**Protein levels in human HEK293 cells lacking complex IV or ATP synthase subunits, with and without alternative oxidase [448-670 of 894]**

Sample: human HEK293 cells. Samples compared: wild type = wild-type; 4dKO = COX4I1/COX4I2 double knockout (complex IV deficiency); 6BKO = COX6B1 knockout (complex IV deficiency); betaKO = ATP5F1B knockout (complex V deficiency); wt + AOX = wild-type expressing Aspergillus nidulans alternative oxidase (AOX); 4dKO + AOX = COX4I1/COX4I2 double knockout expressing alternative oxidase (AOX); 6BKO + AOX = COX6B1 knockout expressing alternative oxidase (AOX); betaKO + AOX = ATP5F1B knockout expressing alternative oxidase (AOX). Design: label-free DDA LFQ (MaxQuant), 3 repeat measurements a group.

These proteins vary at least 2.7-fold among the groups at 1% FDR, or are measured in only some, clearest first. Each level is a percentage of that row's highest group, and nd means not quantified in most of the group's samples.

Symbol	Protein	wild type	4dKO	6BKO	betaKO	wt + AOX	4dKO + AOX	6BKO + AOX	betaKO + AOX
TRIOBP	TRIO and F-actin-binding protein	29	100	47	79	22	73	52	77
BCAM	Basal cell adhesion molecule	20	100	41	77	13	73	54	60
ACTN1	Alpha-actinin-1	37	54	47	100	39	44	43	56
PRNP	Major prion protein	72	49	30	63	100	77	41	82
SLC2A1	Solute carrier family 2, facilitated glucose transporter member 1	35	100	54	90	32	58	51	77
COL6A1	Collagen alpha-1(VI) chain	41	100	64	41	35	84	98	35
HIGD2A	HIG1 domain family member 2A, mitochondrial	67	58	67	57	100	90	99	21
MTERF3	Transcription termination factor 3, mitochondrial	98	56	49	59	100	73	60	21
THUMPD3	tRNA (guanine(6)-N(2))-methyltransferase THUMP3	54	70	35	23	62	100	36	nd
APRT	Adenine phosphoribosyltransferase	100	43	57	37	77	43	53	43
RRAS	Ras-related protein R-Ras	45	100	50	71	27	96	62	68
AACS	Acetoacetyl-CoA synthetase	25	100	30	44	28	61	38	22
COQ8A	Atypical kinase COQ8A, mitochondrial	100	42	41	38	62	30	30	31
KIF5C	Kinesin heavy chain isoform 5C	33	75	43	71	21	100	28	36
ARHGEF6	Rho guanine nucleotide exchange factor 6	19	36	68	56	27	44	100	62
P3H3	Prolyl 3-hydroxylase 3	45	100	68	76	35	63	57	69
GRK6	G protein-coupled receptor kinase 6	67	33	38	46	100	45	42	34
TMSB15C/TMSB15B/TMSB15A	Thymosin beta-15C	33	84	51	42	100	96	71	56
APOL2	Apolipoprotein L2	65	89	14	50	88	100	38	65
SLC38A2	Sodium-coupled neutral amino acid symporter 2	100	30	26	38	62	46	47	33
ZNF445	Zinc finger protein 445	15	51	nd	64	14	40	nd	100
MALSU1	Mitochondrial assembly of ribosomal large subunit protein 1	98	43	52	60	100	66	57	24
SLC30A5	Proton-coupled zinc antiporter SLC30A5	100	28	27	29	74	43	30	32
RNF213	E3 ubiquitin-protein ligase RNF213	25	49	42	79	31	73	100	77
FBLIM1	Filamin-binding LIM protein 1	nd	100	34	80	nd	93	26	62
KDSR	3-ketodihydrosphingosine reductase	38	64	47	75	35	49	40	100
CDH1	Cadherin-1	nd	86	13	34	nd	100	14	24
CLN3	Battenin	77	31	40	41	82	48	58	100
MYO18A	Unconventional myosin-XVIIIa	37	65	57	84	37	61	59	100
CYP4X1	Cytochrome P450 4X1	55	20	64	33	23	22	58	100
MARK2	Serine/threonine-protein kinase MARK2	56	85	64	50	30	100	43	46
TKFC	Triokinase/FMN cyclase	32	100	46	31	26	84	46	26
TJP1	Tight junction protein 1	42	100	46	62	32	72	38	58
SLC19A1	Reduced folate transporter	98	26	50	52	100	35	65	34
P4HA2	Prolyl 4-hydroxylase subunit alpha-2	33	85	45	100	41	63	44	69
IRS4	Insulin receptor substrate 4	97	33	56	25	100	48	87	46
TMSB4X	Thymosin beta-4	26	69	32	25	46	100	32	35
GSTP1	Glutathione S-transferase P	39	100	78	63	36	82	79	75
ERCC6L	DNA excision repair protein ERCC-6-like	32	51	39	46	100	62	42	21
ERGIC1	Endoplasmic reticulum-Golgi intermediate compartment protein 1	38	33	49	58	47	40	40	100
KGD4	Alpha-ketoglutarate dehydrogenase component 4	86	37	35	59	100	71	70	62
PCNA	Proliferating cell nuclear antigen	85	51	45	50	100	70	59	27
MACROD1	ADP-ribose glycohydrolase MACROD1	89	100	47	51	29	85	36	45
MRPL13	Large ribosomal subunit protein uL13m	95	27	41	41	100	64	62	26
PDIA5	Protein disulfide-isomerase A5	31	100	88	88	38	75	78	97
CHCHD4	Mitochondrial intermembrane space import and assembly protein 40	91	74	44	79	92	72	36	100
ABHD3	Phospholipase ABHD3	26	84	44	100	nd	52	35	62
INA	Alpha-internexin	31	51	56	79	31	52	62	100
NTHL1	Endonuclease III-like protein 1	100	23	26	nd	76	14	29	23
LMNA	Prelamin-A/C	36	75	83	80	33	74	76	100
COA6	Cytochrome c oxidase assembly factor 6 homolog	83	41	37	67	100	53	45	73
ENPP4	Bis(5'-adenosyl)-triphosphatase ENPP4	41	50	49	67	31	57	56	100
CBL	E3 ubiquitin-protein ligase CBL	42	89	50	59	36	100	60	62
MRPS2	Small ribosomal subunit protein uS2m	91	26	32	36	100	43	45	24
SDHAF4	Succinate dehydrogenase assembly factor 4, mitochondrial	29	56	77	87	24	40	73	100
SELENOF	Selenoprotein F	42	79	59	86	32	56	60	100
RTN4IP1	NAD(P)H oxidoreductase RTN4IP1, mitochondrial	100	69	89	45	86	63	88	27
COL4A1	Collagen alpha-1(IV) chain	26	100	30	89	20	75	40	68
GPC3	Glypican-3	78	31	32	63	100	9	70	28
LTV1	Protein LTV1 homolog	100	78	64	65	71	94	73	29
DVL2	Segment polarity protein dishevelled homolog DVL-2	75	49	17	76	49	44	52	100
SNTB1	Beta-1-syntrophin	65	76	84	81	43	59	17	100
SQOR	Sulfide:quinone oxidoreductase, mitochondrial	22	62	35	49	48	100	100	64
PRMT3	Protein arginine N-methyltransferase 3	100	85	64	54	81	100	58	28
ABLIM1	Actin-binding LIM protein 1	35	100	69	89	37	93	59	88
TTYH3	Protein tweety homolog 3	42	39	21	25	35	54	100	60
MRPL11	Large ribosomal subunit protein uL11m	100	39	45	35	94	69	53	27
TUBB3	Tubulin beta-3 chain	35	73	24	53	50	100	30	60
CDK4	Cyclin-dependent kinase 4	70	65	72	43	79	84	100	32
DCK	Deoxycytidine kinase	34	77	98	67	40	74	100	68
ZNF687	Zinc finger protein 687	100	19	34	14	78	14	31	42
MRPS5	Small ribosomal subunit protein uS5m	92	19	21	34	100	50	53	19
SLMAP	Sarcolemmal membrane-associated protein	56	78	44	75	12	63	53	100
GFM2	Ribosome-releasing factor 2, mitochondrial	100	54	66	61	81	49	80	30
PRAF2	PRA1 family protein 2	32	81	68	70	41	72	76	100
FRG1	Protein FRG1	75	72	87	36	100	78	76	24
FASTKD2	FAST kinase domain-containing protein 2, mitochondrial	100	50	37	71	82	64	42	33
CBR3	Carbonyl reductase [NADPH] 3	40	49	62	49	34	46	100	58
MTO1	5-taurinomethyluridine-[tRNA] synthase subunit MTO1, mitochondrial	100	32	48	61	90	50	55	35
HECA	Headcase protein homolog	74	54	94	81	37	44	100	93
ALDH1A3	Retinaldehyde dehydrogenase 3	nd	100	nd	49	nd	76	18	nd
GPHN	Gephyrin	71	37	45	51	100	40	45	39
GBE1	1,4-alpha-glucan-branching enzyme	31	69	68	69	36	67	100	67
BAZ1A	Bromodomain adjacent to zinc finger domain protein 1A	96	79	61	61	100	73	66	29
TMBIM6	Bax inhibitor 1	37	83	86	100	42	88	72	81
CYBA	Cytochrome b-245 light chain	100	24	22	23	75	52	nd	nd
SPAG1	Sperm-associated antigen 1	40	98	56	75	28	100	62	69
TCAF1	TRPM8 channel-associated factor 1	88	27	37	75	100	100	65	26
FTH1	Ferritin heavy chain	42	34	38	32	56	76	100	86
TST	Thiosulfate sulfurtransferase	100	32	21	35	98	54	33	28
CXorf38	Uncharacterized protein CXorf38	31	86	63	24	40	100	67	29
OTUD6B	Deubiquitinase OTUD6B	78	75	65	100	22	66	65	88
PAM	Peptidyl-glycine alpha-amidating monooxygenase	44	29	41	55	51	40	100	82
CHM	Rab proteins geranylgeranyltransferase component A 1	29	84	31	33	49	100	50	27
GBA1	Lysosomal acid glucosylceramidase	37	52	45	77	35	59	64	100
SUN2	SUN domain-containing protein 2	40	100	72	71	34	72	61	99
CD63	CD63 antigen	27	42	43	43	38	69	100	82
MPP2	MAGUK p55 subfamily member 2	85	67	25	70	51	72	31	100
LAMP2	Lysosome-associated membrane glycoprotein 2	37	58	52	65	52	70	55	100
GABARAPL2	Gamma-aminobutyric acid receptor-associated protein-like 2	89	36	45	42	100	68	80	38
PHAX	Phosphorylated adapter RNA export protein	69	31	78	84	100	44	81	72
MRPL58	Large ribosomal subunit protein mL62	100	35	39	32	96	64	53	21
PTTG1IP	Pituitary tumor-transforming gene 1 protein-interacting protein	44	34	45	43	54	59	79	100
ACADL	Long-chain specific acyl-CoA dehydrogenase, mitochondrial	nd	79	30	nd	29	100	42	38
TJP2	Tight junction protein 2	34	100	41	71	36	80	45	65
NBR1	Next to BRCA1 gene 1 protein	36	13	nd	24	100	27	44	nd
ATP6AP1	V-type proton ATPase subunit S1	67	38	31	54	100	64	68	48
MAP7D3	MAP7 domain-containing protein 3	26	63	37	45	100	89	39	38
TMEM245	Transmembrane protein 245	43	65	62	65	35	56	67	100
MRPL54	Large ribosomal subunit protein mL54	100	37	39	39	93	62	55	25
IFI16	Gamma-interferon-inducible protein 16	34	68	51	68	42	55	33	100
SMPD1	Sphingomyelin phosphodiesterase	29	79	35	64	23	100	46	41
THYN1	Thymocyte nuclear protein 1	22	100	37	41	30	96	35	19
MRPL35	Large ribosomal subunit protein bL35m	80	39	39	46	100	71	56	30
NDUFAF5	Arginine-hydroxylase NDUFAF5, mitochondrial	93	50	45	59	100	47	15	59
SHKBP1	SH3KBP1-binding protein 1	48	100	35	49	38	57	25	77
SRA1	Steroid receptor RNA activator 1	50	35	95	41	100	29	75	43
MT-ATP6	ATP synthase F(0) complex subunit a	100	40	56	nd	93	84	79	nd
OAS3	2'-5'-oligoadenylate synthase 3	nd	45	nd	13	nd	100	nd	20
PCYT2	Ethanolamine-phosphate cytidylyltransferase	39	16	28	17	30	19	100	37
FADS2	Acyl-CoA 6-desaturase	100	nd	nd	33	78	25	7	nd
PDXK	Pyridoxal kinase	40	51	83	64	37	56	100	57
NARS2	Asparaginyl-tRNA synthetase	49	100	27	38	37	78	21	38
ITGA7	Integrin alpha-7	21	60	47	100	28	66	57	99
MRPL24	Large ribosomal subunit protein uL24m	91	27	34	38	100	51	43	18
LONP2	Lon protease homolog 2, peroxisomal	58	83	51	100	50	61	36	64
QPRT	Nicotinate-nucleotide pyrophosphorylase [carboxylating]	29	41	37	41	38	50	100	59
PPIL2	RING-type E3 ubiquitin-protein ligase PPIL2	100	44	37	56	94	41	24	50
BOD1	Biorientation of chromosomes in cell division protein 1	63	29	60	55	100	60	67	40
UBL5	Ubiquitin-like protein 5	71	43	47	44	71	62	100	30
ZNHIT3	Zinc finger HIT domain-containing protein 3	85	38	54	58	100	62	52	21
MRPL18	Large ribosomal subunit protein uL18m	100	38	nd	41	97	66	57	29
LMCD1	LIM and cysteine-rich domains protein 1	28	82	39	100	31	38	38	92
CTH	Cystathionine gamma-lyase	30	46	100	56	23	31	55	90
ADISSP	Adipose-secreted signaling protein	69	41	25	25	100	33	24	25
UPP1	Uridine phosphorylase 1	nd	90	32	100	nd	69	44	58
ESF1	ESF1 homolog	100	73	47	60	94	56	33	56
EIF4A2	Eukaryotic initiation factor 4A-II	52	71	68	45	32	80	100	47
ECE1	Endothelin-converting enzyme 1	90	77	20	100	83	99	80	26
PALM2AKAP2	PALM2-AKAP2 fusion protein	19	100	37	68	19	78	18	58
CAV1	Caveolin-1	32	74	70	67	33	93	100	51
BOLA3	BolA-like protein 3	100	56	31	73	89	82	36	52
ECD	Protein ecdysoneless homolog	93	54	65	83	100	89	76	32
STBD1	Starch-binding domain-containing protein 1	30	70	62	67	39	92	87	100
COQ3	Ubiquinone biosynthesis O-methyltransferase, mitochondrial	100	nd	32	nd	95	28	nd	nd
HLA-B	HLA class I histocompatibility antigen, B alpha chain	34	78	38	83	40	100	78	86
ACADS	Short-chain specific acyl-CoA dehydrogenase, mitochondrial	35	100	75	53	31	84	82	40
PPP2R1B	Serine/threonine-protein phosphatase 2A 65 kDa regulatory subunit A beta isoform	43	67	46	43	45	100	87	24
EPHA2	Ephrin type-A receptor 2	46	99	53	100	34	86	54	78
TRIP10	Cdc42-interacting protein 4	24	58	74	86	35	62	100	83
MRPL57	Large ribosomal subunit protein mL63	96	37	44	nd	100	78	67	nd
AAK1	AP2-associated protein kinase 1	26	54	57	74	28	63	100	78
AMOT	Angiomotin	100	35	nd	nd	21	10	nd	nd
C11orf68	UPF0696 protein C11orf68	61	79	53	48	36	100	55	64
FOXRED1	FAD-dependent oxidoreductase domain-containing protein 1	85	100	66	53	75	84	65	30
SRXN1	Sulfiredoxin-1	45	50	39	43	100	62	20	26
C5orf22	UPF0489 protein C5orf22	58	24	83	72	98	32	100	68
SIAE	Sialate O-acetylesterase	nd	100	nd	46	24	68	nd	71
PPP1R12C	Protein phosphatase 1 regulatory subunit 12C	37	100	66	93	26	80	64	85
NECTIN2	Nectin-2	61	100	56	79	36	68	54	94
REEP3	Receptor expression-enhancing protein 3	39	62	55	77	31	100	65	62
OXA1L	Mitochondrial inner membrane protein OXA1L	83	77	63	65	100	66	35	50
ATG7	Ubiquitin-like modifier-activating enzyme ATG7	67	78	24	100	76	59	34	80
MLF2	Myeloid leukemia factor 2	85	77	69	57	86	100	99	17
PYURF	Protein preY, mitochondrial	92	46	29	50	100	62	45	49
TRIM26	Tripartite motif-containing protein 26	100	40	54	68	72	79	97	15
MRPL52	Large ribosomal subunit protein mL52	98	27	21	32	100	40	58	nd
MTFP1	Mitochondrial fission process protein 1	72	48	44	44	100	39	36	41
RAB3D	Ras-related protein Rab-3D	34	100	69	35	47	94	83	77
ATRN	Attractin	72	60	26	40	100	70	43	53
UCK2	Uridine-cytidine kinase 2	69	59	64	57	100	62	62	32
SRSF12	Serine/arginine-rich splicing factor 12	53	54	77	77	29	53	61	100
EIF1	Eukaryotic translation initiation factor 1	72	53	65	70	100	83	76	36
MSH3	DNA mismatch repair protein Msh3	63	71	100	99	28	52	76	97
NLN	Neurolysin, mitochondrial	100	51	66	66	94	37	63	57
TFAP2A	Transcription factor AP-2-alpha	76	79	100	63	33	69	86	71
CCNA2	Cyclin-A2	46	39	100	64	45	25	60	55
GJA1	Gap junction alpha-1 protein	100	33	nd	41	87	48	37	37
MVP	Major vault protein	nd	21	23	nd	nd	nd	55	100
DLG3	Disks large homolog 3	36	70	59	62	51	100	63	84
SGTB	Small glutamine-rich tetratricopeptide repeat-containing protein beta	99	68	90	100	84	35	82	89
MRRF	Ribosome-recycling factor, mitochondrial	100	32	39	64	93	54	25	67
RAB4B	Ras-related protein Rab-4B	38	67	53	85	34	66	56	100
DHFR	Dihydrofolate reductase	82	46	67	63	45	53	100	36
HMGA1	High mobility group protein HMG-I/HMG-Y	100	37	66	50	80	34	43	61
AK6	Adenylate kinase isoenzyme 6	61	31	91	78	100	41	84	61
ZNRD2	Protein ZNRD2	96	75	46	21	86	100	53	31
GPNMB	Transmembrane glycoprotein NMB	nd	31	32	33	nd	60	100	28
MT1X/MT2A/MT1G	Metallothionein-1X	44	100	63	44	34	91	70	25
WDR13	WD repeat-containing protein 13	26	31	29	80	31	39	39	100
MRPL42	Large ribosomal subunit protein mL42	87	nd	33	39	100	67	50	nd
LIN7A	Protein lin-7 homolog A	70	54	13	37	62	73	nd	100
ZNF830	Zinc finger protein 830	100	59	61	65	98	50	35	67
TFAP4	Transcription factor AP-4	100	32	46	48	89	36	40	24
HSPB8	Heat shock protein beta-8	nd	100	33	74	nd	77	32	69
PPP1R21	Protein phosphatase 1 regulatory subunit 21	41	100	54	93	24	53	55	85
NDUFA11	NADH dehydrogenase [ubiquinone] 1 alpha subcomplex subunit 11	85	nd	nd	24	77	100	74	nd
PIK3C2A	Phosphatidylinositol 4-phosphate 3-kinase C2 domain-containing subunit alpha	44	92	26	31	24	100	35	30
MRPS16	Small ribosomal subunit protein bS16m	98	36	44	54	100	59	50	36
MAP2	Microtubule-associated protein 2	nd	100	27	52	nd	64	31	72
APOBEC3C	DNA dC->dU-editing enzyme APOBEC-3C	90	63	42	48	100	78	55	34
NOL12	Nucleolar protein 12	60	25	nd	nd	100	29	nd	nd
SQSTM1	Sequestosome-1	42	33	57	52	100	76	93	67
MRPL20	Large ribosomal subunit protein bL20m	100	37	42	54	95	67	63	36
GHITM	Growth hormone-inducible transmembrane protein	96	100	70	34	92	94	73	24
CIT	Citron Rho-interacting kinase	16	33	43	100	22	44	66	88
COX11	Cytochrome c oxidase assembly protein COX11, mitochondrial	72	42	35	70	100	77	72	67
ANKRD46	Ankyrin repeat domain-containing protein 46	100	54	31	54	91	62	45	41
TONSL	Tonsoku-like protein	61	38	78	46	31	40	100	38
UTP25	U3 small nucleolar RNA-associated protein 25 homolog	86	72	68	69	100	61	37	60
METTL15	12S rRNA N(4)-cytidine methyltransferase METTL15	100	54	33	67	100	75	64	nd
MRPL51	Large ribosomal subunit protein mL51	100	38	41	36	73	64	68	26
SLC6A15	Sodium-dependent neutral amino acid transporter B(0)AT2	85	55	17	52	100	57	22	48
APLP2	Amyloid beta precursor like protein 2	88	53	33	51	95	96	100	68
GNE	Bifunctional UDP-N-acetylglucosamine 2-epimerase/N-acetylmannosamine kinase	31	63	100	59	43	65	95	48
SIX1	Homeobox protein SIX1	100	29	60	31	73	nd	34	46
DNAJB12	DnaJ homolog subfamily B member 12	95	90	34	80	88	100	73	60
ZNF428	Zinc finger protein 428	82	61	40	67	100	71	73	31
TOR2A	Torsin-2A	39	43	52	65	32	39	49	100
FUCA1	Tissue alpha-L-fucosidase	31	60	49	62	29	60	60	100
FSTL1	Follistatin-related protein 1	36	91	65	66	31	74	66	100
WARS2	Tryptophan--tRNA ligase, mitochondrial	100	52	30	34	80	50	31	35
THG1L	Probable tRNA(His) guanylyltransferase	60	23	nd	nd	100	nd	38	44